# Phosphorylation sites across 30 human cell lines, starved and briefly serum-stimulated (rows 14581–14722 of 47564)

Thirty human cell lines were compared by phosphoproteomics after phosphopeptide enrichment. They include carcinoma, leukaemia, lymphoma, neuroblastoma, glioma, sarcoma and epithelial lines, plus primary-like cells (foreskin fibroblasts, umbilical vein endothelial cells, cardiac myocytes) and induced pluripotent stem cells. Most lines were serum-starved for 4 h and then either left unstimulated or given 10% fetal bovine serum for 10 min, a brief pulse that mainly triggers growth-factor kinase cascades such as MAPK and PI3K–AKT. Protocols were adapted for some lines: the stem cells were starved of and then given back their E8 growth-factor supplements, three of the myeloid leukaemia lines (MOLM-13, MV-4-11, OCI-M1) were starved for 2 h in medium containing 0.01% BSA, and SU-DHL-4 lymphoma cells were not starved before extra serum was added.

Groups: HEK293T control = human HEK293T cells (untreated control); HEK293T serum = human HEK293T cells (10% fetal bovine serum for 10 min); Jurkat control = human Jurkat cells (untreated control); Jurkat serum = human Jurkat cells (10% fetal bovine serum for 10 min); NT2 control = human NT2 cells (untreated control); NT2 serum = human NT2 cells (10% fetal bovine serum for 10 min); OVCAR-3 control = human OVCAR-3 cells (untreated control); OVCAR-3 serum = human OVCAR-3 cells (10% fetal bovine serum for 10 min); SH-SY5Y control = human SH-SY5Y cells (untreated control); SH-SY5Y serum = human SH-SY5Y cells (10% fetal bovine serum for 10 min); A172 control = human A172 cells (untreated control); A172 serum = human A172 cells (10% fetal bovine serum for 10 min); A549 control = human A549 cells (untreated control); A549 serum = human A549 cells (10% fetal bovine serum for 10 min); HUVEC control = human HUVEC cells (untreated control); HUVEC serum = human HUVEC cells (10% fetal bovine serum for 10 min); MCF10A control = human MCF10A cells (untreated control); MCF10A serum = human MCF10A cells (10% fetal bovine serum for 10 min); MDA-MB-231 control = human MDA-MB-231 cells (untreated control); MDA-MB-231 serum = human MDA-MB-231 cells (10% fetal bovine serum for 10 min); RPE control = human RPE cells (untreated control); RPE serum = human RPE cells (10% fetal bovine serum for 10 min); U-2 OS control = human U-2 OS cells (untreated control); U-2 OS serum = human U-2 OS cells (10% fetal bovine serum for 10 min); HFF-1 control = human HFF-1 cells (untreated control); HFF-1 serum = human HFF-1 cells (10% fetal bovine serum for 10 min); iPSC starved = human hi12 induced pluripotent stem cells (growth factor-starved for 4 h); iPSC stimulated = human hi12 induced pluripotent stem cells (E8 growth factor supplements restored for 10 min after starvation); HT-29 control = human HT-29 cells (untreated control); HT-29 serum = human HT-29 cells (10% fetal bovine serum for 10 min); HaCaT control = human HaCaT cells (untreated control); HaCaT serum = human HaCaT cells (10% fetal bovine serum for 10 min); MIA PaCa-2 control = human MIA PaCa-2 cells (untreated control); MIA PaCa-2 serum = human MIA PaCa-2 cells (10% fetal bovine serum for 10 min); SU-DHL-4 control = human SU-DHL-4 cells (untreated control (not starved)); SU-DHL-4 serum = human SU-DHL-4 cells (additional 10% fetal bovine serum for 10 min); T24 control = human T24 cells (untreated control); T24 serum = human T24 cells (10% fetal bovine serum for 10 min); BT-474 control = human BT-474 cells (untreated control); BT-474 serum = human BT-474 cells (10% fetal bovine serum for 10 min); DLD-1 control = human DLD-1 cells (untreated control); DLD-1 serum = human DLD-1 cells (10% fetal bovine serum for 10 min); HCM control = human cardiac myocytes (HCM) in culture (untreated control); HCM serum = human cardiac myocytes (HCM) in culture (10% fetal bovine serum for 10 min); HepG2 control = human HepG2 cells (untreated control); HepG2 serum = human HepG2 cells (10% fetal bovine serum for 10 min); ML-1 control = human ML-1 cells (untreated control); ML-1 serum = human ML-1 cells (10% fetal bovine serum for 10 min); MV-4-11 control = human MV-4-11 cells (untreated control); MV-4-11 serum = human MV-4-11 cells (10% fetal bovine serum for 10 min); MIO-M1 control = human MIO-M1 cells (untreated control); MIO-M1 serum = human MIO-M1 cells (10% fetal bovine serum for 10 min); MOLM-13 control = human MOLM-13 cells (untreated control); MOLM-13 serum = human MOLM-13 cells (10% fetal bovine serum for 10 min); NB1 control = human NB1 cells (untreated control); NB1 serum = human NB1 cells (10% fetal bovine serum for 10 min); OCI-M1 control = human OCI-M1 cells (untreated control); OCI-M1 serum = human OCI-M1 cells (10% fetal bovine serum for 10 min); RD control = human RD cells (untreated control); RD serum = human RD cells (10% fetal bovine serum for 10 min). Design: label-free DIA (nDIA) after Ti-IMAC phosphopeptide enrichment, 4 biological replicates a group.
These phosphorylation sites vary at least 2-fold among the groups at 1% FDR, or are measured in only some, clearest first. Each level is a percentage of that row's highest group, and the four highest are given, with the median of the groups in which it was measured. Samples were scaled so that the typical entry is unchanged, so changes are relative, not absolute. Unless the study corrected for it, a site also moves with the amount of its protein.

• ANKRD12 S149 [Q6UB98] — SU-DHL-4 control (100), SU-DHL-4 serum (95), HCM serum (80), HCM control (75), median of 60 (27)
• DCP1B S336 [Q8IZD4] — NT2 serum (100), NT2 control (82), U-2 OS serum (46), U-2 OS control (46), median of 56 (27)
• ZFP36L2 S276 [P47974] — HFF-1 serum (100), RPE serum (88), HepG2 serum (57), U-2 OS serum (50), median of 28 (11)
• VPS13B S1019 [Q7Z7G8] — MV-4-11 serum (100), MV-4-11 control (85), Jurkat serum (72), BT-474 control (63), median of 32 (18)
• RTN4 S806 [Q9NQC3] — HCM serum (100), HCM control (63), MIO-M1 serum (35), RD control (29), median of 24 (6)
• PALM2AKAP2 S352 [Q9Y2D5] — HFF-1 control (100), HFF-1 serum (86), MDA-MB-231 control (79), MDA-MB-231 serum (76), median of 40 (25)
• FRMD4B S639 [Q9Y2L6] — NB1 control (100), HT-29 serum (60), HT-29 control (55), BT-474 control (53), median of 24 (3)
• PLEKHA6 S476 [Q9Y2H5] — HT-29 control (100), HT-29 serum (99), MCF10A control (63), NB1 control (54), median of 28 (21)
• ARID4B S912 [Q4LE39] — HaCaT control (100), HEK293T control (96), HaCaT serum (88), T24 serum (84), median of 20 (21)
• POU2F1 S448 [P14859] — NT2 control (100), SU-DHL-4 control (94), NT2 serum (87), SU-DHL-4 serum (86), median of 58 (39)
• PRR12 T1705 [Q9ULL5] — MOLM-13 control (100), MV-4-11 control (79), iPSC starved (75), OCI-M1 control (73), median of 60 (22)
• RPS10 Y12 [P46783] — NB1 control (100), MIA PaCa-2 serum (91), NB1 serum (87), RPE control (85), median of 60 (46)
• MCM3 S160 [P25205] — MOLM-13 serum (100), MOLM-13 control (93), HEK293T serum (73), MIA PaCa-2 serum (72), median of 50 (33)
• IWS1 S300 [Q96ST2] — HaCaT control (100), SU-DHL-4 control (89), SU-DHL-4 serum (85), HaCaT serum (75), median of 16 (21)
• ARHGAP28 S180 [Q9P2N2] — RD control (100), RD serum (99), HCM control (71), HCM serum (55), median of 22 (38)
• PLIN3 S385 [O60664] — A172 serum (100), A172 control (98), MDA-MB-231 serum (77), MCF10A control (74), median of 52 (21)
• ZNF598 S479 [Q86UK7] — OVCAR-3 control (100), A549 serum (81), U-2 OS control (62), U-2 OS serum (58), median of 48 (14)
• DOCK1 S1751 [Q14185] — T24 control (100), SH-SY5Y control (85), ML-1 control (77), SH-SY5Y serum (72), median of 44 (13)
• GPBP1L1 S445 [Q9HC44] — iPSC stimulated (100), OCI-M1 control (100), OCI-M1 serum (99), iPSC starved (92), median of 54 (23)
• NEXN S218 [Q0ZGT2] — RPE serum (100), MDA-MB-231 serum (95), HFF-1 control (90), HFF-1 serum (56), median of 20 (12)
• SEMA6A S988 [Q9H2E6] — NT2 control (100), NT2 serum (74), iPSC stimulated (27), iPSC starved (17), median of 6 (17)
• IWS1 S720 [Q96ST2] — MIA PaCa-2 serum (100), T24 serum (69), HaCaT serum (47), MIA PaCa-2 control (28), median of 52 (4)
• CTR9 S159 [Q6PD62] — OCI-M1 serum (100), iPSC stimulated (94), iPSC starved (93), MIA PaCa-2 control (81), median of 24 (48)
• SDCBP Y91 [O00560] — HT-29 serum (100), HT-29 control (76), MDA-MB-231 serum (56), MIO-M1 control (51), median of 46 (12)
• ZNF496 S23 [Q96IT1] — NT2 control (100), NT2 serum (86), SH-SY5Y control (61), SH-SY5Y serum (57), median of 58 (11)
• GIGYF2 S593 [Q6Y7W6] — HCM serum (100), HFF-1 serum (71), OCI-M1 serum (33), RD control (31), median of 58 (10)
• KIF21A S524 [Q7Z4S6] — SH-SY5Y control (100), SH-SY5Y serum (88), NB1 serum (80), NB1 control (74), median of 48 (7)
• ATIC Y208 [P31939] — HepG2 control (100), HepG2 serum (79), SU-DHL-4 control (60), RD control (55), median of 44 (13)
• RUFY2 T269 and/or T276 [Q8WXA3] — NT2 control (100), RD control (92), HEK293T control (74), MDA-MB-231 control (68), median of 32 (19)
• PHF12 S691 [Q96QT6] — SU-DHL-4 control (100), T24 control (90), HaCaT control (90), SH-SY5Y control (73), median of 46 (27)
• DCBLD1 S513 [Q8N8Z6] — HFF-1 control (100), HUVEC control (96), HUVEC serum (87), A549 control (78), median of 54 (14)
• ZNF217 S593 [O75362] — BT-474 control (100), BT-474 serum (99), MIA PaCa-2 serum (99), MV-4-11 serum (83), median of 60 (19)
• BAZ1A T1367 [Q9NRL2] — Jurkat control (100), MOLM-13 serum (81), Jurkat serum (75), HEK293T control (62), median of 40 (9)
• PKP2 S225 [Q99959] — MCF10A serum (100), MCF10A control (57), DLD-1 serum (55), HaCaT control (46), median of 20 (12)
• CRTC2 Y488 [Q53ET0] — HEK293T control (100), OVCAR-3 control (93), HEK293T serum (87), OVCAR-3 serum (82), median of 32 (14)
• BLTP1 S3619 [Q2LD37] — ML-1 serum (100), HFF-1 serum (92), ML-1 control (75), HFF-1 control (59), median of 26 (15)
• DVL3 S48 [Q92997] — HaCaT control (100), HT-29 control (66), BT-474 control (52), HaCaT serum (51), median of 36 (12)
• STIM1 S628 [Q13586] — HaCaT control (100), HepG2 control (86), MIO-M1 serum (81), MDA-MB-231 control (80), median of 50 (31)
• PCM1 S562 [Q15154] — T24 control (100), OVCAR-3 control (89), SH-SY5Y serum (69), ML-1 control (56), median of 50 (21)
• TMEM87A S540 [Q8NBN3] — iPSC stimulated (100), MOLM-13 serum (85), U-2 OS serum (84), MOLM-13 control (80), median of 48 (18)
• SBF1 S20 [O95248] — MCF10A control (100), MCF10A serum (86), ML-1 control (54), ML-1 serum (44), median of 28 (7)
• TNKS1BP1 S228 [Q9C0C2] — HFF-1 serum (100), BT-474 serum (68), OVCAR-3 serum (48), BT-474 control (45), median of 54 (16)
• CDC42BPA S1545 [Q5VT25] — HFF-1 serum (100), HUVEC serum (76), MIO-M1 serum (66), HUVEC control (60), median of 38 (21)
• EPS15 S140 [P42566] — Jurkat serum (100), SU-DHL-4 serum (99), iPSC stimulated (94), SU-DHL-4 control (75), median of 48 (14)
• TRMT1 S625 [Q9NXH9] — MOLM-13 control (100), RD control (90), OCI-M1 control (90), MV-4-11 control (88), median of 60 (28)
• PRC1 S4 [O43663] — MIO-M1 control (100), HaCaT serum (88), MIO-M1 serum (74), HaCaT control (73), median of 50 (17)
• EIF4G1 S1077 [Q04637] — HCM control (100), HT-29 control (91), HFF-1 control (48), HCM serum (47), median of 60 (10)
• CPEB3 S195 [Q8NE35] — NB1 control (100), NB1 serum (91), HaCaT control (34), HepG2 control (33), median of 28 (9)
• NASP T390 [P49321] — NT2 control (100), NT2 serum (99), SH-SY5Y control (97), SH-SY5Y serum (84), median of 60 (20)
• PTPN13 S1010 [Q12923] — HaCaT control (100), HEK293T control (70), HFF-1 control (63), NB1 control (14), median of 24 (4)
• NF1 S2523 [P21359] — RPE serum (100), HFF-1 serum (87), HCM serum (71), MIO-M1 serum (58), median of 56 (9)
• SPAG9 T348 [O60271] — MDA-MB-231 serum (100), A549 serum (84), A549 control (77), MDA-MB-231 control (67), median of 48 (24)
• GBF1 S1375 [Q92538] — HCM serum (100), HCM control (66), HFF-1 serum (59), RPE serum (50), median of 18 (21)
• LY75 S1703 [O60449] — MV-4-11 control (100), MV-4-11 serum (89), MOLM-13 serum (66), MOLM-13 control (66), median of 16 (12)
• SYNJ2 S1251 [O15056] — HepG2 serum (100), MDA-MB-231 control (72), MDA-MB-231 serum (65), HepG2 control (55), median of 18 (30)
• PRAG1 S135 [Q86YV5] — ML-1 control (100), ML-1 serum (51), HepG2 serum (36), HepG2 control (33), median of 24 (7)
• PSMD11 S14 [O00231] — HCM serum (100), HCM control (87), MIO-M1 serum (76), MCF10A serum (62), median of 60 (18)
• N4BP1 S335 [O75113] — U-2 OS serum (100), MIA PaCa-2 serum (88), Jurkat serum (86), MIA PaCa-2 control (81), median of 58 (25)
• TICRR S820 [Q7Z2Z1] — HEK293T serum (100), HEK293T control (97), NT2 serum (74), Jurkat serum (70), median of 58 (43)
• CNP S318 [P09543] — HepG2 serum (100), HepG2 control (89), A172 serum (76), A172 control (63), median of 42 (15)
• PDE3B S514 [Q13370] — MV-4-11 serum (100), MV-4-11 control (94), MOLM-13 serum (37), MOLM-13 control (19), median of 8 (10)
• CBR1 S2 [P16152] — MIO-M1 serum (100), MIO-M1 control (98), HCM serum (84), HCM control (77), median of 26 (24)
• MATR3 S206 [P43243] — U-2 OS serum (100), MDA-MB-231 serum (57), SU-DHL-4 serum (57), A172 serum (54), median of 60 (22)
• UNC5C S516 [O95185] — NB1 control (100), SH-SY5Y control (80), SH-SY5Y serum (79), NB1 serum (70), median of 16 (26)
• PACS2 S349 [Q86VP3] — NB1 control (100), BT-474 serum (96), NB1 serum (85), T24 serum (66), median of 56 (16)
• RPL13A T155 [P40429] — MOLM-13 serum (100), MOLM-13 control (96), OCI-M1 serum (35), OCI-M1 control (33), median of 10 (12)
• ABLIM1 S431 [O14639] — U-2 OS control (100), U-2 OS serum (85), MCF10A control (82), HaCaT control (80), median of 56 (29)
• CNOT1 S318 [A5YKK6] — Jurkat control (100), Jurkat serum (60), HFF-1 serum (41), MCF10A serum (33), median of 46 (10)
• KIAA1217 S1044 [Q5T5P2] — HaCaT serum (100), BT-474 serum (98), HT-29 serum (95), HaCaT control (91), median of 52 (28)
• ARHGAP45 S619 [Q92619] — MOLM-13 serum (100), SU-DHL-4 serum (74), MV-4-11 control (63), MOLM-13 control (57), median of 10 (25)
• FBXO46 T347 [Q6PJ61] — OCI-M1 control (100), MOLM-13 control (99), OCI-M1 serum (97), Jurkat control (75), median of 38 (19)
• MAP9 S79 [Q49MG5] — OVCAR-3 serum (100), OVCAR-3 control (47), Jurkat control (37), Jurkat serum (17), median of 22 (4)
• CYBA S168 [P13498] — MV-4-11 serum (100), MV-4-11 control (90), T24 serum (73), ML-1 serum (68), median of 22 (20)
• MICALL1 S295 [Q8N3F8] — HUVEC serum (100), MCF10A control (82), MCF10A serum (82), HUVEC control (71), median of 60 (21)
• TFDP2 S24 [Q14188] — Jurkat serum (100), Jurkat control (93), SH-SY5Y control (86), HEK293T control (80), median of 36 (39)
• FAM53C S299 [Q9NYF3] — HCM control (100), MCF10A control (97), MIO-M1 control (95), MV-4-11 control (86), median of 60 (31)
• LARP7 S258 [Q4G0J3] — OVCAR-3 serum (100), SU-DHL-4 control (60), Jurkat control (55), SU-DHL-4 serum (51), median of 46 (8)
• ANAPC1 S518 [Q9H1A4] — iPSC stimulated (100), iPSC starved (87), U-2 OS control (38), DLD-1 control (32), median of 54 (12)
• MIA2 Y1127 [Q96PC5] — RPE control (100), HepG2 serum (91), HFF-1 control (70), DLD-1 control (66), median of 60 (10)
• ATP8B2 S1146 [P98198] — HFF-1 serum (100), HFF-1 control (65), HCM control (62), HepG2 serum (50), median of 30 (15)
• CEP350 S1259 [Q5VT06] — HaCaT serum (100), HaCaT control (39), MIO-M1 serum (37), HFF-1 serum (29), median of 32 (14)
• LBHD1 S282 [Q9BQE6] — Jurkat control (100), Jurkat serum (99), OVCAR-3 control (39), OVCAR-3 serum (38), median of 18 (18)
• KMT2B S582 [Q9UMN6] — HT-29 control (100), HT-29 serum (94), RD control (83), SH-SY5Y control (81), median of 50 (47)
• STAG1 T1108 [Q8WVM7] — HFF-1 serum (100), RPE serum (90), HCM serum (52), MCF10A serum (36), median of 56 (13)
• CASKIN2 S406 [Q8WXE0] — OVCAR-3 control (100), OVCAR-3 serum (97), A172 serum (94), A172 control (93), median of 36 (30)
• IFITM3 S10 [Q01628] — OCI-M1 control (100), OCI-M1 serum (90), RD serum (54), MDA-MB-231 serum (54), median of 42 (19)
• PIEZO1 T734 [Q92508] — HCM control (100), HCM serum (82), HUVEC control (80), HFF-1 control (79), median of 46 (12)
• SPECC1 T140 [Q5M775] — A172 control (100), HUVEC control (99), HUVEC serum (98), A172 serum (70), median of 20 (22)
• FLNC S2624 [Q14315] — HCM serum (100), HFF-1 serum (98), U-2 OS serum (80), MIO-M1 serum (65), median of 28 (14)
• EME1 T150 [Q96AY2] — BT-474 serum (100), BT-474 control (97), SH-SY5Y control (54), HEK293T serum (50), median of 50 (21)
• TCF20 S640 [Q9UGU0] — T24 control (100), HT-29 serum (92), HT-29 control (82), T24 serum (78), median of 60 (23)
• MPDZ S790 [O75970] — HFF-1 serum (100), A172 serum (74), HCM serum (65), A172 control (62), median of 36 (11)
• SOCS5 S271 [O75159] — HCM serum (100), HCM control (97), HFF-1 control (11), T24 serum (7), median of 20 (2)
• ARID2 S631 [Q68CP9] — SU-DHL-4 control (100), SU-DHL-4 serum (92), SH-SY5Y control (89), SH-SY5Y serum (77), median of 56 (9)
• MAP1A S2238 [P78559] — HFF-1 serum (100), A172 control (83), HFF-1 control (62), NB1 control (61), median of 26 (24)
• KSR1 T425 [Q8IVT5] — ML-1 serum (100), ML-1 control (91), HCM control (84), RD control (71), median of 50 (17)
• POLR1C S258 [O15160] — MOLM-13 control (100), OCI-M1 control (84), MOLM-13 serum (78), OCI-M1 serum (67), median of 32 (11)
• RC3H2 S983 [Q9HBD1] — BT-474 control (100), Jurkat serum (99), NB1 control (88), RD control (86), median of 32 (20)
• TCF12 S283 [Q99081] — SH-SY5Y control (100), NB1 control (84), SH-SY5Y serum (78), NB1 serum (71), median of 38 (12)
• INCENP S421 [Q9NQS7] — iPSC stimulated (100), Jurkat serum (93), Jurkat control (93), iPSC starved (89), median of 58 (38)
• PPP1R7 S322 [Q15435] — SU-DHL-4 control (100), HFF-1 control (87), SU-DHL-4 serum (86), HT-29 serum (84), median of 52 (30)
• SLC31A1 T114 [O15431] — HepG2 serum (100), HepG2 control (77), ML-1 control (26), ML-1 serum (25), median of 14 (5)
• RNF169 S339 [Q8NCN4] — HCM control (100), HepG2 serum (89), HT-29 serum (86), HT-29 control (81), median of 56 (33)
• BOD1L1 T658 [Q8NFC6] — SU-DHL-4 serum (100), MDA-MB-231 serum (35), MV-4-11 serum (20), MV-4-11 control (20), median of 20 (3)
• TTBK1 S1232 [Q5TCY1] — NB1 control (100), NB1 serum (62), SH-SY5Y control (21), SH-SY5Y serum (15), median of 8 (4)
• LMO7 S709 [Q8WWI1] — HFF-1 control (100), RPE control (75), HFF-1 serum (62), RPE serum (53), median of 14 (5)
• RIMS1 S977 [Q86UR5] — OVCAR-3 control (100), OVCAR-3 serum (92), MIO-M1 serum (90), RPE serum (88), median of 14 (40)
• HGH1 S17 [Q9BTY7] — MOLM-13 serum (100), MOLM-13 control (92), OCI-M1 serum (53), OCI-M1 control (53), median of 18 (12)
• SIPA1L3 S158 [O60292] — A549 control (100), BT-474 serum (91), BT-474 control (91), OVCAR-3 control (88), median of 60 (18)
• POM121C S95 [A8CG34] — HEK293T serum (100), HEK293T control (92), OCI-M1 control (71), Jurkat serum (68), median of 54 (22)
• CHD7 S301 [Q9P2D1] — SH-SY5Y control (100), SH-SY5Y serum (88), NT2 control (75), SU-DHL-4 control (68), median of 36 (25)
• CUX1 S1069 [P39880] — SU-DHL-4 control (100), SU-DHL-4 serum (85), Jurkat control (40), SH-SY5Y serum (35), median of 32 (8)
• ATN1 S632 [P54259] — NB1 serum (100), NB1 control (99), NT2 control (85), SH-SY5Y control (76), median of 58 (23)
• NCDN S2 [Q9UBB6] — Jurkat control (100), Jurkat serum (81), ML-1 control (59), OVCAR-3 control (40), median of 30 (11)
• GOLGA4 S78 [Q13439] — MIO-M1 control (100), MDA-MB-231 control (55), HEK293T control (46), OVCAR-3 control (41), median of 44 (17)
• ZNF335 S1153 [Q9H4Z2] — Jurkat serum (100), Jurkat control (77), DLD-1 serum (74), DLD-1 control (58), median of 60 (23)
• STK4 S414 [Q13043] — SU-DHL-4 control (100), SU-DHL-4 serum (67), MIO-M1 serum (28), MV-4-11 control (24), median of 54 (9)
• GPS1 S240 [Q13098] — SU-DHL-4 control (100), SU-DHL-4 serum (90), OVCAR-3 control (41), OVCAR-3 serum (40), median of 52 (11)
• ARHGAP21 S1861 [Q5T5U3] — HFF-1 control (100), HFF-1 serum (69), HaCaT control (54), RPE control (43), median of 52 (24)
• TTK S281 [P33981] — OCI-M1 control (100), OVCAR-3 serum (100), OCI-M1 serum (100), BT-474 serum (86), median of 58 (23)
• SENP3 S169 [Q9H4L4] — NB1 control (100), NB1 serum (99), MV-4-11 serum (89), MCF10A control (89), median of 60 (42)
• BRD4 S1064 [O60885] — RD control (100), iPSC starved (96), NT2 control (96), NT2 serum (91), median of 56 (50)
• SEMA6B T790 [Q9H3T3] — NT2 serum (100), HUVEC serum (93), RD serum (86), NT2 control (86), median of 24 (16)
• ZNF318 S688 [Q5VUA4] — HepG2 serum (100), SU-DHL-4 control (98), SU-DHL-4 serum (94), HepG2 control (76), median of 36 (12)
• UBN1 S1025 [Q9NPG3] — BT-474 control (100), NT2 control (85), HEK293T control (61), BT-474 serum (60), median of 48 (24)
• WIPF1 T398 [O43516] — HUVEC serum (100), HFF-1 control (90), HUVEC control (90), HCM control (59), median of 34 (13)
• RIF1 S1542 [Q5UIP0] — HCM serum (100), MCF10A serum (91), MIO-M1 serum (87), DLD-1 serum (86), median of 60 (19)
• KIF1C S494 [O43896] — MDA-MB-231 control (100), MDA-MB-231 serum (99), DLD-1 control (89), OCI-M1 control (85), median of 54 (24)
• ADGRL2 S1409 [O95490] — SH-SY5Y control (100), SH-SY5Y serum (67), RD control (48), NT2 control (32), median of 28 (6)
• LZTS2 S175 [Q9BRK4] — HT-29 serum (100), HT-29 control (92), BT-474 control (63), RD control (60), median of 32 (25)
• DSC2 S864 [Q02487] — HaCaT control (100), OVCAR-3 serum (89), OVCAR-3 control (77), MCF10A control (74), median of 22 (14)
• TRIM32 S339 [Q13049] — MDA-MB-231 serum (100), MDA-MB-231 control (97), Jurkat serum (80), SH-SY5Y serum (65), median of 56 (25)
• ZNF503 S102 [Q96F45] — HEK293T serum (100), RPE serum (71), HEK293T control (69), A172 serum (68), median of 50 (14)
• ENSA T99 [O43768] — MV-4-11 serum (100), MV-4-11 control (96), NT2 control (48), OVCAR-3 control (47), median of 32 (13)
• ARVCF T642 [O00192] — HUVEC serum (100), HUVEC control (94), HT-29 control (89), HT-29 serum (87), median of 50 (27)
• PHLPP2 S1210 [Q6ZVD8] — A172 control (100), A172 serum (87), MIO-M1 control (68), MIO-M1 serum (61), median of 46 (10)
• HECA S268 [Q9UBI9] — HEK293T control (100), HEK293T serum (80), SU-DHL-4 serum (80), SU-DHL-4 control (72), median of 44 (31)
• ESYT2 S761 [A0FGR8] — RPE control (100), HUVEC control (99), MIA PaCa-2 control (96), MDA-MB-231 control (88), median of 60 (46)
• WWC1 S651 [Q8IX03] — A549 control (100), A549 serum (89), BT-474 control (48), DLD-1 serum (41), median of 40 (7)
• DMD S3552 [P11532] — A172 serum (100), RPE serum (73), MIO-M1 serum (60), DLD-1 serum (57), median of 20 (9)
• CC2D1A S239 [Q6P1N0] — BT-474 serum (100), OCI-M1 serum (83), BT-474 control (73), OCI-M1 control (67), median of 60 (28)
• ITSN1 S904 [Q15811] — HFF-1 control (100), HUVEC control (73), HFF-1 serum (73), HUVEC serum (58), median of 60 (22)